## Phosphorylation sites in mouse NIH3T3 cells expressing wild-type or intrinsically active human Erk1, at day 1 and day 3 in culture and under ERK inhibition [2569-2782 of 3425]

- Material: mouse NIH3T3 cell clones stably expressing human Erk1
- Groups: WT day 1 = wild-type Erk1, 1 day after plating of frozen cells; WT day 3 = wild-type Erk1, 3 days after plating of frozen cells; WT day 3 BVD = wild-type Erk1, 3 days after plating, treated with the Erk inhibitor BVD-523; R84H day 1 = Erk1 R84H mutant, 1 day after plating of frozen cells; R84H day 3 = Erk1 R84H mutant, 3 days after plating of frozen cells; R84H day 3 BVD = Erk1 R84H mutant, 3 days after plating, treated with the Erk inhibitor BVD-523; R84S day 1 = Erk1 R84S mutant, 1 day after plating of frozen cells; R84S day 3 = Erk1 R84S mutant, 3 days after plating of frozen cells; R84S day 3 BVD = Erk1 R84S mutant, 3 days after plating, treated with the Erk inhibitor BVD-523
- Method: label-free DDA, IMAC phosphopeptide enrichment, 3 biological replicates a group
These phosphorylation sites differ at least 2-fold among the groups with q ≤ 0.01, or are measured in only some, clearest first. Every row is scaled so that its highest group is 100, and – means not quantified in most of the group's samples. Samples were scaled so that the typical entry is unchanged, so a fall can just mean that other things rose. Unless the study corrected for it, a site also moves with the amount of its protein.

Gene,Site,Accession,Description,WT day 1,WT day 3,WT day 3 BVD,R84H day 1,R84H day 3,R84H day 3 BVD,R84S day 1,R84S day 3,R84S day 3 BVD
Thrap3,S572,Q569Z6,Thyroid hormone receptor-associated protein 3,42,77,55,70,62,83,52,100,43
Iqsec1,S464,Q8R0S2,IQ motif and SEC7 domain-containing protein 1,–,–,100,–,52,47,–,40,80
Tpr,S2223,F6ZDS4,Nucleoprotein TPR,100,39,–,86,–,–,41,33,–
Fam13c,S130,Q9DBR2,Protein FAM13C,100,86,85,61,48,45,74,53,41
Ptov1,S36,Q91VU8,Prostate tumor-overexpressed gene 1 protein homolog,42,–,91,50,94,100,43,–,100
Mia3,S1770,Q8BI84,Transport and Golgi organization protein 1 homolog,94,100,–,–,42,43,63,79,34
Prune2,T2312,Q52KR3,Protein prune homolog 2,100,68,78,66,57,43,81,51,55
Ccnd3,S264,P30282,G1/S-specific cyclin-D3,100,72,53,78,46,44,70,54,40
Zc3h18,S169,Q0P678,Zinc finger CCCH domain-containing protein 18,41,41,60,65,92,100,44,58,68
Kif15,S568,Q6P9L6,Kinesin-like protein KIF15,60,89,84,37,78,89,43,81,100
Herc2,S1589,Q4U2R1,E3 ubiquitin-protein ligase HERC2,50,64,–,72,92,37,100,96,46
R3hdm2,S37,Q80TM6,R3H domain-containing protein 2,–,75,–,40,90,100,–,79,69
Dstn,S3,Q9R0P5,Destrin,58,81,59,100,53,42,89,56,33
Stim2,S626,P83093,Stromal interaction molecule 2,55,59,–,38,66,42,42,100,43
Rnh1,S2,Q91VI7,Ribonuclease inhibitor,37,46,78,38,83,100,41,53,78
Stim2,S631,P83093,Stromal interaction molecule 2,–,55,–,35,69,84,–,100,53
Atxn1l,T328,P0C7T6,Ataxin-1-like,–,42,74,46,56,100,37,45,75
Top2b,S1453,Q64511,DNA topoisomerase 2-beta,57,84,96,39,99,100,54,79,79
Steap1,S26,Q9CWR7,STEAP1 protein,74,91,44,100,41,39,83,57,47
Nup98,S673,Q6PFD9,Nuclear pore complex protein Nup98-Nup96,67,44,–,100,36,34,92,76,66
Uaca,S280,Q8CGB3,Uveal autoantigen with coiled-coil domains and ankyrin repeats,71,61,34,61,58,53,37,100,38
Ubap2,S634,Q91VX2,Ubiquitin-associated protein 2,40,59,82,51,68,65,43,73,100
Tnrc6b,S1793,Q8BKI2,Trinucleotide repeat-containing gene 6B protein,–,–,–,–,–,39,–,100,40
Cars1,S390,Q9ER72,"Cysteine--tRNA ligase, cytoplasmic",46,58,77,44,80,100,45,49,74
Pnisr,T309,A2AJT4,Arginine/serine-rich protein PNISR,33,40,–,–,100,96,–,–,–
Naxe,S43,Q8K4Z3,NAD(P)H-hydrate epimerase,53,63,100,42,46,47,41,41,37
Ppp1r13l,S151,Q5I1X5,RelA-associated inhibitor,–,37,–,100,–,–,–,34,–
Ints3,S993,Q7TPD0,Integrator complex subunit 3,76,44,37,100,58,56,95,66,66
Pcyt1a,S315,P49586,Choline-phosphate cytidylyltransferase A,42,100,70,34,55,45,–,67,43
Epb41l2,S698,O70318,Band 4.1-like protein 2,100,40,43,38,35,38,68,48,49
Rangap1,S430,P46061,Ran GTPase-activating protein 1,27,–,17,–,20,33,100,30,40
Pa2g4,S2,P50580,Proliferation-associated protein 2G4,44,58,83,50,86,100,41,85,92
Apobr,S484,Q8VBT6,Apolipoprotein B receptor,94,72,100,–,–,48,58,38,58
Srrm2,S433,Q8BTI8,Serine/arginine repetitive matrix protein 2,41,85,37,33,100,100,59,60,93
Apba1,S87,B2RUJ5,Amyloid-beta A4 precursor protein-binding family A member 1,65,100,78,–,65,53,34,34,34
Eif3b,T72,Q8JZQ9,Eukaryotic translation initiation factor 3 subunit B,–,65,85,13,61,62,29,74,100
Sipa1l1,S1410,Q8C0T5,Signal-induced proliferation-associated 1-like protein 1,–,–,100,40,65,92,–,40,81
Atrx,S1223,Q61687,Transcriptional regulator ATRX,28,–,26,15,100,58,90,85,71
Anapc1,T530,P53995,Anaphase-promoting complex subunit 1,85,76,–,100,57,46,85,76,55
Cracd,T1033,Q5PR69,Capping protein-inhibiting regulator of actin dynamics,100,–,–,75,52,–,88,38,–
Dbr1,S505,Q923B1,Lariat debranching enzyme,43,36,100,82,60,53,34,40,55
Tcf12,S98,Q61286,Transcription factor 12,65,42,–,92,–,–,100,–,–
Igf2bp2,S164,Q5SF07,Insulin-like growth factor 2 mRNA-binding protein 2,52,47,60,82,100,96,84,64,84
Usp39,S81,Q3TIX9,Ubiquitin carboxyl-terminal hydrolase 39,98,100,56,44,39,63,49,95,58
Sash1,S831,P59808,SAM and SH3 domain-containing protein 1,40,45,61,38,78,100,48,40,66
Sorbs1,T184,Q62417,Sorbin and SH3 domain-containing protein 1,100,–,–,39,–,–,77,–,–
Rif1,S2144,Q6PR54,Telomere-associated protein RIF1,85,40,–,84,43,–,100,55,38
Dab2,S401,P98078,Disabled homolog 2,63,43,50,82,89,100,76,66,90
Champ1,S464,Q8K327,Chromosome alignment-maintaining phosphoprotein 1,63,46,45,79,78,50,100,54,70
Osbp,S380,Q3B7Z2,Oxysterol-binding protein 1,34,92,68,59,90,100,47,67,91
Smarcc2,S347,Q6PDG5,SWI/SNF complex subunit SMARCC2,68,73,100,47,78,91,49,70,65
Cav2,Y19,Q9WVC3,Caveolin-2,94,–,57,–,89,95,100,85,–
Mief1,S94,Q8BGV8,Mitochondrial dynamics protein MID51,84,83,–,84,–,–,100,75,40
Terf2ip,S200,Q91VL8,Telomeric repeat-binding factor 2-interacting protein 1,66,41,44,100,80,68,89,61,77
Iqsec2,S383,Q5DU25,IQ motif and SEC7 domain-containing protein 2,47,100,–,82,67,38,72,84,33
Znf516,S912,Q7TSH3,Zinc finger protein 516,–,100,80,35,57,61,–,58,48
Vcpip1,S1196,Q8CDG3,Deubiquitinating protein VCPIP1,–,38,–,–,100,55,–,34,54
Evi5,S689,P97366,Ecotropic viral integration site 5 protein,39,78,100,–,75,66,44,66,100
Leo1,S230,Q5XJE5,RNA polymerase-associated protein LEO1,39,57,48,79,87,100,68,68,53
Tp53bp2,S479,Q8CG79,Apoptosis-stimulating of p53 protein 2,96,100,37,–,66,70,75,79,56
Dennd4c,S1637,A6H8H2,DENN domain-containing protein 4C,66,70,–,100,39,50,61,71,42
Abcc1,S882,O35379,Multidrug resistance-associated protein 1,69,41,34,77,57,52,90,100,62
Iws1,S345,Q8C1D8,Protein IWS1 homolog,34,52,43,38,85,100,41,51,100
Matr3,S619,Q8K310,Matrin-3,38,62,78,59,100,96,63,78,88
Enkd1,S52,Q7TSV9,Enkurin domain-containing protein 1,94,37,42,86,–,46,100,57,61
Gorasp1,T439,Q91X51,Golgi reassembly-stacking protein 1,100,63,67,54,38,40,66,45,43
Ssrp1,S657,Q08943,FACT complex subunit SSRP1,100,46,54,97,54,89,88,68,83
Add1,T358,Q9QYC0,Alpha-adducin,69,100,90,40,47,58,40,48,56
Sh3pxd2b,S291,A2AAY5,SH3 and PX domain-containing protein 2B,86,35,46,100,–,55,94,–,43
Cic,S1403,Q924A2,Protein capicua homolog,100,71,61,75,68,59,91,51,41
Sntb2,S75,Q61235,Beta-2-syntrophin,100,55,50,82,62,71,77,49,40
Vcp,S7,Q01853,Transitional endoplasmic reticulum ATPase,–,–,–,94,100,56,86,65,45
Map1a,S644,Q9QYR6,Microtubule-associated protein 1A,54,39,100,75,68,70,40,42,57
Mta1,S522,Q8K4B0,Metastasis-associated protein MTA1,63,80,42,65,57,41,99,100,62
Etv6,S205,P97360,Transcription factor ETV6,70,61,53,100,50,61,62,61,36
Sun2,S39,Q8BJS4,SUN domain-containing protein 2,100,53,34,79,64,62,98,57,74
Rere,S656,Q80TZ9,Arginine-glutamic acid dipeptide repeats protein,43,40,75,72,70,100,46,65,87
Ube2o,S1196,Q6ZPJ3,(E3-independent) E2 ubiquitin-conjugating enzyme UBE2O,51,45,57,73,68,88,36,49,100
Dido1,S806,Q8C9B9,Death-inducer obliterator 1,58,74,92,43,97,100,60,67,88
Hsp90aa1,S231,P07901,Heat shock protein HSP 90-alpha,38,38,84,47,64,100,44,48,52
Fam91a1,S671,Q3UVG3,Protein FAM91A1,58,100,77,41,57,38,58,55,42
Rpp38,S230,Q80UU2,Ribonuclease P protein subunit p38,74,36,38,57,46,38,100,74,43
Cobll1,S1060,Q3UMF0,Cordon-bleu protein-like 1,70,77,39,47,62,46,72,100,86
Nup155,S992,Q99P88,Nuclear pore complex protein Nup155,100,62,40,64,38,–,83,60,38
Bclaf1,S448,Q8K019,Bcl-2-associated transcription factor 1,83,37,44,100,61,58,86,59,72
Eps15l1,S253,Q60902,Epidermal growth factor receptor substrate 15-like 1,42,53,–,–,–,100,50,–,85
Anxa2,T3,P07356,Annexin A2,100,62,69,70,39,46,93,41,42
Pak2,S197,Q8CIN4,Serine/threonine-protein kinase PAK 2,59,43,–,100,–,–,59,–,–
Npm1,S258,Q61937,Nucleophosmin,100,36,45,77,63,61,89,68,68
Arhgap21,S1656,Q6DFV3,Rho GTPase-activating protein 21,73,100,77,55,56,36,61,80,44
Ccdc6,S316,D3YZP9,Coiled-coil domain-containing protein 6,64,71,100,53,43,53,35,63,48
Camkk2,S495,Q8C078,Calcium/calmodulin-dependent protein kinase kinase 2,45,–,46,59,95,100,61,77,90
Svil,S857,Q8K4L3,Supervillin,48,100,86,65,67,40,62,100,55
Ddx42,S185,Q810A7,ATP-dependent RNA helicase DDX42,47,66,86,38,72,84,52,71,100
Tmf1,S138,B9EKI3,TATA element modulatory factor,100,48,38,76,46,48,83,60,48
Plpp3,S3,Q99JY8,Phospholipid phosphatase 3,44,43,–,98,–,–,100,40,–
Setd1a,S1110,E9PYH6,Histone-lysine N-methyltransferase SETD1A,–,50,55,31,100,17,55,96,73
Ccdc86,S18,Q9JJ89,Coiled-coil domain-containing protein 86,90,54,53,89,59,41,100,77,55
Mprip,S221,P97434,Myosin phosphatase Rho-interacting protein,79,93,100,50,54,49,69,69,88
Larp1,T747,Q6ZQ58,La-related protein 1,–,38,–,37,100,88,–,55,–
Dock7,S432,Q8R1A4,Dedicator of cytokinesis protein 7,43,100,77,61,84,43,71,92,50
Ppp4r2,S226,Q0VGB7,Serine/threonine-protein phosphatase 4 regulatory subunit 2,90,60,45,100,69,51,95,62,53
Fxr1,S452,Q61584,RNA-binding protein FXR1,–,75,28,65,43,52,100,75,37
Bin1,S324,O08539,Myc box-dependent-interacting protein 1,74,38,53,61,74,94,63,55,100
Eps15,S798,P42567,Epidermal growth factor receptor substrate 15,54,98,100,55,81,80,37,–,56
Ctdp1,S730,Q7TSG2,RNA polymerase II subunit A C-terminal domain phosphatase,61,36,71,62,67,100,58,69,81
Adgrl2,S1458,Q8JZZ7,Adhesion G protein-coupled receptor L2,70,100,60,–,36,34,–,43,38
Rnmt,S11,Q9D0L8,mRNA cap guanine-N(7) methyltransferase,50,40,62,42,68,100,53,51,78
Arvcf,S269,P98203,Splicing regulator ARVCF,81,100,–,–,–,–,–,61,38
Map4k4,S646,P97820,Mitogen-activated protein kinase kinase kinase kinase 4,84,100,56,–,40,–,–,87,39
Arhgap35,Y1105,Q91YM2,Rho GTPase-activating protein 35,46,48,64,82,100,96,51,76,83
Unc119,S41,Q9Z2R6,Protein unc-119 homolog A,–,75,–,–,98,55,38,–,100
Yeats2,S118,Q3TUF7,YEATS domain-containing protein 2,74,46,41,100,50,55,85,63,54
Ncor2,S149,Q9WU42,Nuclear receptor corepressor 2,55,88,100,41,84,82,57,84,88
Pak4,S266,Q8BTW9,Serine/threonine-protein kinase PAK 4,77,70,50,100,51,54,79,66,42
Prkar2a,S96,P12367,cAMP-dependent protein kinase type II-alpha regulatory subunit,69,57,100,52,69,62,57,37,66
Atg2b,T1570,Q80XK6,Autophagy-related protein 2 homolog B,–,–,31,86,54,39,100,–,–
Rtf1,S702,A2AQ19,RNA polymerase-associated protein RTF1 homolog,90,–,–,–,–,36,100,–,–
Phactr4,S145,Q501J7,Phosphatase and actin regulator 4,100,–,–,42,–,–,50,42,23
Ivns1abp,S326,Q920Q8,Influenza virus NS1A-binding protein homolog,42,37,–,68,79,93,39,78,100
Raf1,S296,Q99N57,RAF proto-oncogene serine/threonine-protein kinase,47,39,–,82,86,100,46,–,89
Pafah1b2,S2,Q61206,Platelet-activating factor acetylhydrolase IB subunit alpha2,61,44,80,100,92,97,74,60,82
Parp4,S1683,E9PYK3,Protein mono-ADP-ribosyltransferase PARP4,85,79,35,76,50,51,100,79,45
Anxa1,S37,P10107,Annexin A1,56,46,35,77,60,42,100,66,44
Rin1,S590,Q921Q7,Ras and Rab interactor 1,100,44,45,66,47,43,89,59,52
Ddx54,S74,Q8K4L0,ATP-dependent RNA helicase DDX54,86,84,46,88,58,41,100,73,48
Usp15,S229,Q8R5H1,Ubiquitin carboxyl-terminal hydrolase 15,85,74,44,100,72,44,85,70,60
Tjap1,S537,Q9DCD5,Tight junction-associated protein 1,90,95,65,97,59,50,94,100,47
Mical3,S1131,Q8CJ19,[F-actin]-monooxygenase MICAL3,75,56,100,–,58,38,–,47,41
Irs2,S1089,P81122,Insulin receptor substrate 2,81,97,100,39,54,55,61,79,73
Sipa1l2,S195,Q80TE4,Signal-induced proliferation-associated 1-like protein 2,37,40,–,100,44,59,56,37,–
Rad51ap1,S254,Q8C551,RAD51-associated protein 1,96,–,32,100,–,–,67,–,62
Plxnb3,S1747,Q9QY40,Plexin-B3,75,–,35,–,28,–,–,100,36
Zcchc8,S660,Q9CYA6,Zinc finger CCHC domain-containing protein 8,82,39,–,100,–,–,84,47,–
Nek1,S997,P51954,Serine/threonine-protein kinase Nek1,66,70,100,76,63,50,54,42,69
Baiap2l1,S261,Q9DBJ3,BAR/IMD domain-containing adapter protein 2-like 1,100,59,–,91,–,38,90,36,–
Mecp2,S229,Q9Z2D6,Methyl-CpG-binding protein 2,95,–,–,100,40,70,92,57,38
Srrm1,S429,Q52KI8,Serine/arginine repetitive matrix protein 1,49,69,100,41,78,87,49,61,79
Peak1,T1141,Q69Z38,Inactive tyrosine-protein kinase PEAK1,60,44,39,100,66,68,87,48,64
Pih1d1,S12,Q9CQJ2,PIH1 domain-containing protein 1,68,68,99,39,83,95,55,100,87
Srsf9,S205,Q9D0B0,Serine/arginine-rich splicing factor 9,49,65,38,100,55,48,77,66,44
Xkr5,S559,Q5GH66,XK-related protein 5,39,48,–,64,74,100,48,51,41
Nav1,S675,Q8CH77,Neuron navigator 1,42,58,–,100,–,–,50,43,–
Dnmbp,S480,Q6TXD4,Dynamin-binding protein,42,65,67,100,40,67,86,79,53
Tepsin,S400,Q3U3N6,AP-4 complex accessory subunit Tepsin,100,43,41,73,57,60,98,55,80
Frmd6,S450,Q8C0V9,FERM domain-containing protein 6,37,80,56,45,100,62,68,90,72
Il16,S839,O54824,Pro-interleukin-16,–,–,–,–,34,37,–,100,–
Srgap2,S427,Q91Z67,SLIT-ROBO Rho GTPase-activating protein 2,–,–,–,38,88,100,–,37,90
Rcor1,S254,Q8CFE3,REST corepressor 1,39,65,73,49,100,82,43,61,72
Jmjd1c,S1789,Q69ZK6,Probable JmjC domain-containing histone demethylation protein 2C,–,43,66,49,63,100,54,77,99
Clip2,S295,Q9Z0H8,CAP-Gly domain-containing linker protein 2,–,–,–,100,–,–,–,45,–
Rbbp4,S110,Q60972,Histone-binding protein RBBP4,–,–,–,86,100,93,–,39,47
Meak7,S438,Q8K0P3,MTOR-associated protein MEAK7,78,93,57,100,38,–,82,62,–
Tango6,S561,Q8C3S2,Transport and Golgi organization protein 6 homolog,44,53,61,59,92,100,50,57,71
Ubr5,S321,Q80TP3,E3 ubiquitin-protein ligase UBR5,–,50,–,–,26,41,–,100,42
Nab2,S162,Q61127,NGFI-A-binding protein 2,57,93,36,38,43,39,100,78,36
Zc3hav1,S350,Q3UPF5,Zinc finger CCCH-type antiviral protein 1,88,81,82,100,59,58,74,64,40
Cavin1,S381,O54724,Caveolae-associated protein 1,–,–,–,–,–,100,21,26,75
Dpysl2,T509,O08553,Dihydropyrimidinase-related protein 2,60,43,40,100,60,44,61,50,54
Nherf1,S297,P70441,Na(+)/H(+) exchange regulatory cofactor NHE-RF1,56,70,74,56,89,100,47,88,99
Rnmt,S64,Q9D0L8,mRNA cap guanine-N(7) methyltransferase,95,42,48,94,89,74,100,65,96
Efcab7,S21,Q8VDY4,EF-hand calcium-binding domain-containing protein 7,100,67,67,72,54,58,–,40,43
Epb41l1,S441,Q9Z2H5,Band 4.1-like protein 1,–,–,–,33,–,–,40,–,100
Mvb12a,S161,Q78HU3,Multivesicular body subunit 12A,62,100,56,58,61,47,51,83,40
Pak4,T207,Q8BTW9,Serine/threonine-protein kinase PAK 4,39,60,59,73,70,82,51,63,100
Srrm2,S1216,Q8BTI8,Serine/arginine repetitive matrix protein 2,51,84,100,53,83,100,41,86,78
Osbpl8,S65,B9EJ86,Oxysterol-binding protein-related protein 8,100,–,–,–,54,53,96,–,44
IntS13,S626,Q8QZV7,Integrator complex subunit 13,42,55,59,84,100,99,68,72,90
Pus1,T422,Q9WU56,Pseudouridylate synthase 1 homolog,59,67,86,47,95,89,61,73,100
Twist2,S44,Q9D030,Twist-related protein 2,46,48,–,97,100,72,73,52,46
Zc3h13,S64,E9Q784,Zinc finger CCCH domain-containing protein 13,100,–,36,96,44,41,86,88,47
Hsp90ab1,S255,P11499,Heat shock protein HSP 90-beta,58,61,100,59,71,91,47,68,76
Bnip3l,S117,Q9Z2F7,BCL2/adenovirus E1B 19 kDa protein-interacting protein 3-like,–,–,–,100,19,30,65,25,23
Gpsm2,S408,Q8VDU0,G-protein-signaling modulator 2,89,70,36,93,53,40,100,58,82
Tjp2,S239,Q9Z0U1,Tight junction protein 2,64,53,39,87,86,67,100,85,85
Samhd1,T310,Q60710,Deoxynucleoside triphosphate triphosphohydrolase SAMHD1,62,56,100,43,48,64,43,46,58
Anxa2,T19,P07356,Annexin A2,31,44,43,–,100,–,78,70,–
Meis1,S196,Q60954,Homeobox protein Meis1,57,83,100,53,70,60,42,48,54
Flna,S16,Q8BTM8,Filamin-A,82,36,–,68,–,–,100,–,–
Ythdc2,S1105,B2RR83,3'-5' RNA helicase YTHDC2,59,56,86,47,68,100,39,55,88
Dhx29,S198,Q6PGC1,ATP-dependent RNA helicase DHX29,100,37,–,86,38,59,87,42,–
Pak4,S257,Q8BTW9,Serine/threonine-protein kinase PAK 4,67,100,43,85,48,46,62,74,39
Adam10,T720,O35598,Disintegrin and metalloproteinase domain-containing protein 10,79,100,49,75,44,44,88,51,39
Lrrfip2,S111,Q91WK0,Leucine-rich repeat flightless-interacting protein 2,61,77,100,45,78,77,57,70,81
Sipa1l3,S140,G3X9J0,Signal-induced proliferation-associated 1-like protein 3,–,53,–,91,57,40,80,100,57
Flcn,S302,Q8QZS3,Folliculin,47,66,69,–,78,100,39,67,71
Actl6a,S233,Q9Z2N8,Actin-like protein 6A,45,64,58,53,77,81,60,74,100
Fbxo31,S33,Q3TQF0,F-box only protein 31,83,100,44,58,47,52,68,–,40
Irf3,S123,P70671,Interferon regulatory factor 3,100,55,73,70,53,50,76,43,65
Flnb,S2478,Q80X90,Filamin-B,100,58,69,53,45,41,75,55,56
Peak1,S1239,Q69Z38,Inactive tyrosine-protein kinase PEAK1,60,41,–,100,–,–,80,47,–
Macf1,S280,Q9QXZ0,"Microtubule-actin cross-linking factor 1, isoforms 1/2/3/4",100,74,90,41,47,60,57,52,58
Mlf2,S237,Q99KX1,Myeloid leukemia factor 2,89,49,53,100,52,52,92,58,51
Polr1g,S187,Q76KJ5,DNA-directed RNA polymerase I subunit RPA34,–,77,100,74,16,–,42,74,92
Cstf3,S691,Q99LI7,Cleavage stimulation factor subunit 3,46,61,100,70,86,82,47,56,69
Dennd1a,S592,Q8K382,DENN domain-containing protein 1A,100,64,62,57,42,48,64,54,44
Specc1l,S386,Q2KN98,Cytospin-A,24,100,–,–,15,16,–,15,16
Tfeb,S466,Q9R210,Transcription factor EB,49,58,100,–,41,62,–,50,53
Fam53c,S273,Q8BXQ8,Protein FAM53C,90,100,62,–,52,41,84,99,37
Acbd5,S191,Q5XG73,Acyl-CoA-binding domain-containing protein 5,45,100,71,–,86,91,42,97,70
Atrx,S1224,Q61687,Transcriptional regulator ATRX,15,–,39,17,82,64,100,40,79
Map1a,S667,Q9QYR6,Microtubule-associated protein 1A,45,42,75,58,72,100,47,54,70
Vim,S73,P20152,Vimentin,52,66,53,37,100,57,48,95,54
Arhgef40,S1472,Q3UPH7,Rho guanine nucleotide exchange factor 40,–,–,–,–,–,37,–,100,48
Kansl1,S1013,Q80TG1,KAT8 regulatory NSL complex subunit 1,81,51,49,64,45,62,100,61,58
Epb41l1,S677,Q9Z2H5,Band 4.1-like protein 1,46,51,68,62,94,100,49,67,95
Ube4b,S31,Q9ES00,Ubiquitin conjugation factor E4 B,82,42,–,83,72,–,81,65,100
Appl1,S401,Q8K3H0,DCC-interacting protein 13-alpha,71,44,57,100,43,52,72,40,41
Radil,S245,Q69Z89,Ras-associating and dilute domain-containing protein,–,87,–,–,91,74,31,100,86
Meaf6,S118,Q2VPQ9,Chromatin modification-related protein MEAF6,41,46,–,–,26,16,50,100,96
Macf1,S6923,Q9QXZ0,"Microtubule-actin cross-linking factor 1, isoforms 1/2/3/4",95,73,–,100,40,40,85,76,44
Slc38a10,S887,Q5I012,Solute carrier family 38 member 10,81,85,100,70,59,64,42,51,45
Tbc1d5,S565,Q80XQ2,TBC1 domain family member 5,48,–,47,–,–,–,35,100,67
Mcmbp,S298,Q8R3C0,Mini-chromosome maintenance complex-binding protein,42,60,81,54,83,73,57,85,100